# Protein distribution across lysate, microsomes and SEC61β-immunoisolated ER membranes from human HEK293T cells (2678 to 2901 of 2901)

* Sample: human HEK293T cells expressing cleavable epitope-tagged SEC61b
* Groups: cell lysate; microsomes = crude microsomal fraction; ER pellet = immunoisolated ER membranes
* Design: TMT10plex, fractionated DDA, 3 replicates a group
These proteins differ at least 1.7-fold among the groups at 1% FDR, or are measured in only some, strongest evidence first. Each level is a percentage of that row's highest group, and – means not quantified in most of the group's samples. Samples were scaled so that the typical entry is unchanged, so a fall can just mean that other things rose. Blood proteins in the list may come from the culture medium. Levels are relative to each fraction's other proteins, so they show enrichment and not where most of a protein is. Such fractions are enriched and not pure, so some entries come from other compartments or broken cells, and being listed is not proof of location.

| gene | description | cell lysate | microsomes | ER pellet |
| --- | --- | --- | --- | --- |
| TPBG | Trophoblast glycoprotein | 53 | 100 | 62 |
| ZNF800 | Zinc finger protein 800 | 57 | 100 | 51 |
| GIT2 | ARF GTPase-activating protein GIT2 | 59 | 53 | 100 |
| C9orf78 | Splicing factor C9orf78 | 100 | 94 | 57 |
| PUM1 | Pumilio homolog 1 | 54 | 100 | 57 |
| PTK7 | Inactive tyrosine-protein kinase 7 | 51 | 79 | 100 |
| ITGA5 | Integrin alpha-5 | 54 | 100 | 87 |
| UCHL3 | Ubiquitin carboxyl-terminal hydrolase isozyme L3 | 100 | 57 | 52 |
| PARK7 | Parkinson disease protein 7 | 100 | 63 | 49 |
| MYO10 | Unconventional myosin-X | 53 | 100 | 71 |
| CCT3 | T-complex protein 1 subunit gamma | 65 | 100 | 50 |
| PAF1 | RNA polymerase II-associated factor 1 homolog | 100 | 55 | 60 |
| MSH3 | DNA mismatch repair protein Msh3 | 100 | 53 | 83 |
| GAPVD1 | GTPase-activating protein and VPS9 domain-containing protein 1 | 100 | 65 | 51 |
| PKN3 | Serine/threonine-protein kinase N3 | 80 | 100 | 58 |
| MRPS25 | Small ribosomal subunit protein mS25 | 100 | 51 | 75 |
| HS1BP3 | HCLS1-binding protein 3 | 100 | 55 | 58 |
| INO80 | Chromatin-remodeling ATPase INO80 | 55 | 100 | 51 |
| GIT1 | ARF GTPase-activating protein GIT1 | 55 | 56 | 100 |
| AASDHPPT | L-aminoadipate-semialdehyde dehydrogenase-phosphopantetheinyl transferase | 100 | 51 | 60 |
| OTUB1 | Ubiquitin thioesterase OTUB1 | 100 | 55 | 72 |
| YTHDC2 | 3'-5' RNA helicase YTHDC2 | 67 | 100 | 54 |
| ABCB8 | Mitochondrial potassium channel ATP-binding subunit | 100 | 51 | 98 |
| ARL8B | ADP-ribosylation factor-like protein 8B | 57 | 100 | 84 |
| TIMM21 | Mitochondrial import inner membrane translocase subunit Tim21 | 100 | 50 | 70 |
| RPA1 | Replication protein A 70 kDa DNA-binding subunit | 100 | 82 | 53 |
| CFAP97 | Cilia- and flagella-associated protein 97 | 52 | 100 | 62 |
| RPP40 | Ribonuclease P protein subunit p40 | 58 | 100 | 49 |
| RPS20 | Small ribosomal subunit protein uS10 | 53 | 100 | 51 |
| HSP90AB1 | Heat shock protein HSP 90-beta | 100 | 51 | 56 |
| PAIP1 | Polyadenylate-binding protein-interacting protein 1 | 100 | 76 | 55 |
| RPGR | X-linked retinitis pigmentosa GTPase regulator | 100 | 70 | 53 |
| YIPF6 | Protein YIPF6 | 51 | 100 | 74 |
| VWA8 | von Willebrand factor A domain-containing protein 8 | 100 | 50 | 77 |
| HDAC1 | Histone deacetylase 1 | 100 | 82 | 55 |
| GLO1 | Lactoylglutathione lyase | 100 | 73 | 49 |
| ZNF445 | Zinc finger protein 445 | 51 | 100 | 71 |
| EPB41L5 | Band 4.1-like protein 5 | 52 | 100 | 87 |
| NOP14 | Nucleolar protein 14 | 51 | 100 | 54 |
| CPVL | Probable serine carboxypeptidase CPVL | 53 | 71 | 100 |
| PRDX1 | Peroxiredoxin-1 | 100 | 77 | 50 |
| NFKBIL1 | NF-kappa-B inhibitor-like protein 1 | 100 | 72 | 51 |
| CAND2 | Cullin-associated NEDD8-dissociated protein 2 | 100 | 56 | 54 |
| SMC2 | Structural maintenance of chromosomes protein 2 | 100 | 73 | 56 |
| PRKAR1A | cAMP-dependent protein kinase type I-alpha regulatory subunit | 55 | 100 | 87 |
| ASNSD1 | Asparagine synthetase domain-containing protein 1 | 100 | 73 | 57 |
| TOMM40 | Mitochondrial import receptor subunit TOM40 homolog | 100 | 51 | 69 |
| PAXIP1 | PAX-interacting protein 1 | 100 | 63 | 53 |
| RPS6KA3 | Ribosomal protein S6 kinase alpha-3 | 100 | 77 | 53 |
| XRCC6 | X-ray repair cross-complementing protein 6 | 100 | 75 | 51 |
| ACAD10 | Acyl-CoA dehydrogenase family member 10 | 62 | 54 | 100 |
| MIOS | GATOR2 complex protein MIOS | 79 | 100 | 54 |
| BOD1L1 | Biorientation of chromosomes in cell division protein 1-like 1 | 100 | 54 | 69 |
| PRCC | Proline-rich protein PRCC | 100 | 53 | 95 |
| ARHGAP17 | Rho GTPase-activating protein 17 | 100 | 59 | 54 |
| RSBN1 | Lysine-specific demethylase 9 | 55 | 100 | 51 |
| POMGNT1 | Protein O-linked-mannose beta-1,2-N-acetylglucosaminyltransferase 1 | 55 | 100 | – |
| TRUB1 | Pseudouridylate synthase TRUB1 | 100 | 57 | 83 |
| TLE1 | Transducin-like enhancer protein 1 | 100 | 65 | 57 |
| IDH3G | Isocitrate dehydrogenase [NAD] subunit gamma, mitochondrial | 76 | 56 | 100 |
| RBM33 | RNA-binding protein 33 | 100 | 56 | 71 |
| ELF1 | ETS-related transcription factor Elf-1 | 51 | 73 | 100 |
| SPTAN1 | Spectrin alpha chain, non-erythrocytic 1 | 100 | 51 | 70 |
| ARFGAP3 | ADP-ribosylation factor GTPase-activating protein 3 | 75 | 56 | 100 |
| SKA3 | Spindle and kinetochore-associated protein 3 | 80 | 54 | 100 |
| NOA1 | Nitric oxide-associated protein 1 | 100 | 58 | 52 |
| SEC24B | Protein transport protein Sec24B | 53 | 100 | 72 |
| GINS3 | DNA replication complex GINS protein PSF3 | 100 | 64 | 56 |
| SLC19A1 | Reduced folate transporter | 53 | 100 | 97 |
| CLASP1 | CLIP-associating protein 1 | 100 | 64 | 57 |
| EPHA4 | Ephrin type-A receptor 4 | 56 | 100 | 88 |
| SNX2 | Sorting nexin-2 | 100 | 81 | 54 |
| TTLL12 | Tubulin--tyrosine ligase-like protein 12 | 100 | 80 | 56 |
| OXSR1 | Serine/threonine-protein kinase OSR1 | 100 | 81 | 53 |
| SPAG5 | Sperm-associated antigen 5 | 100 | 71 | 57 |
| PPP1R9A | Neurabin-1 | 58 | 100 | 54 |
| RAD50 | DNA repair protein RAD50 | 100 | 63 | 55 |
| AAR2 | Protein AAR2 homolog | 90 | 100 | 56 |
| EHBP1 | EH domain-binding protein 1 | 57 | 54 | 100 |
| NTMT1 | N-terminal Xaa-Pro-Lys N-methyltransferase 1 | 100 | 51 | – |
| RELA | Transcription factor p65 | 100 | 58 | 56 |
| WASL | Actin nucleation-promoting factor WASL | 70 | 51 | 100 |
| MAPRE1 | Microtubule-associated protein RP/EB family member 1 | 100 | 69 | 54 |
| TTYH3 | Protein tweety homolog 3 | 54 | 100 | 74 |
| YES1 | Tyrosine-protein kinase Yes | 100 | 87 | 55 |
| RELCH | RAB11-binding protein RELCH | 100 | 63 | 58 |
| MPHOSPH6 | M-phase phosphoprotein 6 | 74 | 100 | 54 |
| AMOTL2 | Angiomotin-like protein 2 | 100 | 52 | 65 |
| DHX9 | ATP-dependent RNA helicase A | 61 | 100 | 52 |
| NDUFAF4 | NADH dehydrogenase [ubiquinone] 1 alpha subcomplex assembly factor 4 | 100 | 54 | 56 |
| SNRPE | Small nuclear ribonucleoprotein E | 65 | 100 | 55 |
| PLEKHA3 | Pleckstrin homology domain-containing family A member 3 | 67 | 52 | 100 |
| CHML | Rab proteins geranylgeranyltransferase component A 2 | 100 | 70 | 54 |
| COA1 | Cytochrome c oxidase assembly factor 1 homolog | 74 | 55 | 100 |
| PSMA7 | Proteasome subunit alpha type-7 | 54 | 100 | 86 |
| HSPH1 | Heat shock protein 105 kDa | 100 | 81 | 55 |
| SCYL1 | N-terminal kinase-like protein | 80 | 53 | 100 |
| KIF5A | Kinesin heavy chain isoform 5A | 100 | 74 | 57 |
| AMBRA1 | Activating molecule in BECN1-regulated autophagy protein 1 | 65 | 51 | 100 |
| NSMCE1 | Non-structural maintenance of chromosomes element 1 homolog | 82 | 55 | 100 |
| SEC23IP | SEC23-interacting protein | 53 | 80 | 100 |
| MAT2A | S-adenosylmethionine synthase isoform type-2 | 100 | 74 | 54 |
| QSOX2 | Sulfhydryl oxidase 2 | 54 | 69 | 100 |
| PPA2 | Inorganic pyrophosphatase 2, mitochondrial | 100 | 61 | 57 |
| RPS27A | Ubiquitin-ribosomal protein eS31 fusion protein | 53 | 100 | 78 |
| KLHL11 | Kelch-like protein 11 | 92 | 52 | 100 |
| EIF4B | Eukaryotic translation initiation factor 4B | 100 | 52 | 58 |
| OTUD5 | OTU domain-containing protein 5 | 100 | 64 | 53 |
| TARS1 | Threonine--tRNA ligase 1, cytoplasmic | 100 | 71 | 52 |
| PPP4R3B | Serine/threonine-protein phosphatase 4 regulatory subunit 3B | 100 | 59 | 54 |
| HPS6 | BLOC-2 complex member HPS6 | 100 | 93 | 54 |
| RAD21 | Double-strand-break repair protein rad21 homolog | 100 | 52 | 57 |
| RUVBL2 | RuvB-like 2 | 100 | 94 | 54 |
| NDUFS3 | NADH dehydrogenase [ubiquinone] iron-sulfur protein 3, mitochondrial | 100 | 55 | 79 |
| IPO9 | Importin-9 | 100 | 71 | 54 |
| EIF2S1 | Eukaryotic translation initiation factor 2 subunit 1 | 100 | 74 | 55 |
| TAF1C | TATA box-binding protein-associated factor RNA polymerase I subunit C | 57 | 100 | 96 |
| MRPS18A | Large ribosomal subunit protein mL66 | 100 | 57 | 55 |
| AIMP1 | Aminoacyl tRNA synthase complex-interacting multifunctional protein 1 | 55 | 100 | 79 |
| MSH2 | DNA mismatch repair protein Msh2 | 100 | 57 | 58 |
| ROCK2 | Rho-associated protein kinase 2 | 100 | 79 | 55 |
| CCT8 | T-complex protein 1 subunit theta | 56 | 100 | 59 |
| HK2 | Hexokinase-2 | 100 | 54 | 68 |
| IRS4 | Insulin receptor substrate 4 | 72 | 100 | 55 |
| MRPS33 | Small ribosomal subunit protein mS33 | 100 | 53 | 83 |
| TRIP6 | Thyroid receptor-interacting protein 6 | 100 | 64 | 55 |
| MTUS1 | Microtubule-associated tumor suppressor 1 | 65 | 100 | 52 |
| UBE2N | Ubiquitin-conjugating enzyme E2 N | 100 | 57 | 54 |
| COPS7A | COP9 signalosome complex subunit 7a | 100 | 99 | 57 |
| DDX11L8 | Putative ATP-dependent DNA helicase DDX11-like protein 8 | 100 | 58 | 63 |
| TTC5 | Tetratricopeptide repeat protein 5 | 100 | 78 | 55 |
| METTL8 | tRNA N(3)-cytidine methyltransferase METTL8, mitochondrial | 100 | 56 | – |
| TRIM4 | E3 ubiquitin-protein ligase TRIM4 | 54 | 74 | 100 |
| OLA1 | Obg-like ATPase 1 | 100 | 92 | 53 |
| DLG3 | Disks large homolog 3 | 100 | 98 | 55 |
| CPNE8 | Copine-8 | 57 | 100 | 69 |
| TRIM26 | Tripartite motif-containing protein 26 | 92 | 100 | 52 |
| SNRNP70 | U1 small nuclear ribonucleoprotein 70 kDa | 72 | 100 | 55 |
| CALD1 | Caldesmon | 100 | 74 | 53 |
| PRKG1 | cGMP-dependent protein kinase 1 | 100 | 61 | 54 |
| EIF2D | Eukaryotic translation initiation factor 2D | 100 | 62 | 54 |
| CUL7 | Cullin-7 | 57 | 83 | 100 |
| PDS5A | Sister chromatid cohesion protein PDS5 homolog A | 100 | 54 | 71 |
| UTRN | Utrophin | 93 | 100 | 58 |
| FOXO1 | Forkhead box protein O1 | 100 | 54 | 57 |
| GALNT10 | Polypeptide N-acetylgalactosaminyltransferase 10 | 55 | 100 | 98 |
| EAPP | E2F-associated phosphoprotein | 54 | 69 | 100 |
| AP3D1 | AP-3 complex subunit delta-1 | 58 | 57 | 100 |
| RBBP4 | Histone-binding protein RBBP4 | 100 | 69 | 57 |
| ACBD3 | Golgi resident protein GCP60 | 100 | 69 | 56 |
| GINS2 | DNA replication complex GINS protein PSF2 | 100 | 56 | 85 |
| MRPL45 | Large ribosomal subunit protein mL45 | 100 | 57 | 71 |
| IFT46 | Intraflagellar transport protein 46 homolog | 100 | 84 | 57 |
| CSNK2A2 | Casein kinase II subunit alpha' | 100 | 77 | 55 |
| NIPBL | Nipped-B-like protein | 100 | 89 | 57 |
| GPKOW | G-patch domain and KOW motifs-containing protein | 100 | 87 | 57 |
| TMOD1 | Tropomodulin-1 | 57 | 100 | 69 |
| ERCC5 | DNA excision repair protein ERCC-5 | 100 | 53 | – |
| GPD2 | Glycerol-3-phosphate dehydrogenase, mitochondrial | 100 | 54 | 94 |
| ARMT1 | Damage-control phosphatase ARMT1 | 82 | 56 | 100 |
| PSMD8 | 26S proteasome non-ATPase regulatory subunit 8 | 60 | 100 | 56 |
| CCT4 | T-complex protein 1 subunit delta | 56 | 100 | 85 |
| NDUFA6 | NADH dehydrogenase [ubiquinone] 1 alpha subcomplex subunit 6 | 100 | 58 | 59 |
| METTL6 | tRNA N(3)-cytidine methyltransferase METTL6 | 100 | 55 | 59 |
| TATDN1 | Deoxyribonuclease TATDN1 | 57 | 67 | 100 |
| KIF15 | Kinesin-like protein KIF15 | 100 | 69 | 57 |
| SREK1 | Splicing regulatory glutamine/lysine-rich protein 1 | 100 | 58 | 54 |
| UFD1 | Ubiquitin recognition factor in ER-associated degradation protein 1 | 90 | 55 | 100 |
| RUFY1 | RUN and FYVE domain-containing protein 1 | 100 | 97 | 57 |
| CD47 | Leukocyte surface antigen CD47 | 56 | 100 | 100 |
| DSP | Desmoplakin | 70 | 57 | 100 |
| MTHFD2 | Bifunctional methylenetetrahydrofolate dehydrogenase/cyclohydrolase, mitochondrial | 100 | 54 | 66 |
| PHF10 | PHD finger protein 10 | 57 | 100 | 60 |
| NUF2 | Kinetochore protein Nuf2 | 96 | 100 | 58 |
| CRK | Adapter molecule crk | 100 | 58 | 54 |
| DCUN1D5 | DCN1-like protein 5 | 100 | 61 | 55 |
| PSMA1 | Proteasome subunit alpha type-1 | 60 | 100 | 57 |
| GNAQ | Guanine nucleotide-binding protein G(q) subunit alpha | 55 | 96 | 100 |
| CLIP1 | CAP-Gly domain-containing linker protein 1 | 100 | 57 | 66 |
| SMG6 | Telomerase-binding protein EST1A | 61 | 57 | 100 |
| SLU7 | Pre-mRNA-splicing factor SLU7 | 73 | 100 | 56 |
| TMOD2 | Tropomodulin-2 | 56 | 100 | 60 |
| ATP6V1C1 | V-type proton ATPase subunit C 1 | 79 | 100 | 57 |
| INTS11 | Integrator complex subunit 11 | 56 | 69 | 100 |
| ACTN4 | Alpha-actinin-4 | 100 | 54 | 71 |
| PLCD3 | 1-phosphatidylinositol 4,5-bisphosphate phosphodiesterase delta-3 | 60 | 100 | 55 |
| TLK1 | Serine/threonine-protein kinase tousled-like 1 | 100 | 57 | 94 |
| ADH5 | Alcohol dehydrogenase class-3 | 100 | 71 | 55 |
| PPM1A | Protein phosphatase 1A | 76 | 57 | 100 |
| ATG5 | Autophagy protein 5 | 100 | 57 | 65 |
| PBX1 | Pre-B-cell leukemia transcription factor 1 | 55 | 100 | 56 |
| EGLN1 | Egl nine homolog 1 | 100 | 100 | 55 |
| CDK5RAP2 | CDK5 regulatory subunit-associated protein 2 | 55 | 67 | 100 |
| USP47 | Ubiquitin carboxyl-terminal hydrolase 47 | 100 | 57 | 55 |
| DNAJB1 | DnaJ homolog subfamily B member 1 | 100 | 71 | 57 |
| NCR3LG1 | Natural cytotoxicity triggering receptor 3 ligand 1 | 57 | 85 | 100 |
| POLE | DNA polymerase epsilon catalytic subunit A | 100 | 75 | 58 |
| MIEN1 | Migration and invasion enhancer 1 | 100 | 64 | 56 |
| ARIH2 | E3 ubiquitin-protein ligase ARIH2 | 100 | 56 | 62 |
| IARS1 | Isoleucine--tRNA ligase, cytoplasmic | 65 | 100 | 57 |
| DCTN5 | Dynactin subunit 5 | 56 | 96 | 100 |
| CLTC | Clathrin heavy chain 1 | 81 | 100 | 57 |
| MRPS35 | Small ribosomal subunit protein mS35 | 100 | 56 | 67 |
| NCOA5 | Nuclear receptor coactivator 5 | 68 | 100 | 57 |
| POLE4 | DNA polymerase epsilon subunit 4 | 56 | 100 | 94 |
| RRAGD | Ras-related GTP-binding protein D | 70 | 100 | 56 |
| SUMO2 | Small ubiquitin-related modifier 2 | 91 | 100 | 56 |
| MAP3K4 | Mitogen-activated protein kinase kinase kinase 4 | 91 | 100 | 56 |
| RCOR1 | REST corepressor 1 | 100 | 66 | 57 |
| THYN1 | Thymocyte nuclear protein 1 | 78 | 100 | 57 |
| CNOT3 | CCR4-NOT transcription complex subunit 3 | 100 | 89 | 56 |
| MAIP1 | m-AAA protease-interacting protein 1, mitochondrial | 100 | 58 | 56 |
| STEEP1 | STING ER exit protein | 86 | 100 | 57 |
| CDC42BPB | Serine/threonine-protein kinase MRCK beta | 73 | 100 | 57 |
| SLC5A6 | Sodium-dependent multivitamin transporter | 56 | 68 | 100 |
| ACTR2 | Actin-related protein 2 | 92 | 100 | 57 |
| PPFIA1 | Liprin-alpha-1 | 62 | 56 | 100 |
| PARP1 | Poly [ADP-ribose] polymerase 1 | 100 | 72 | 57 |
| EIF3C | Eukaryotic translation initiation factor 3 subunit C | 100 | 98 | 57 |
| ATP1B1 | Sodium/potassium-transporting ATPase subunit beta-1 | 57 | 100 | 59 |
| SLC9B2 | Sodium/hydrogen exchanger 9B2 | 58 | 65 | 100 |
| FN3KRP | Ketosamine-3-kinase | 88 | 57 | 100 |
| OBI1 | ORC ubiquitin ligase 1 | 65 | 100 | 58 |
| POLR3B | DNA-directed RNA polymerase III subunit RPC2 | 88 | 100 | 58 |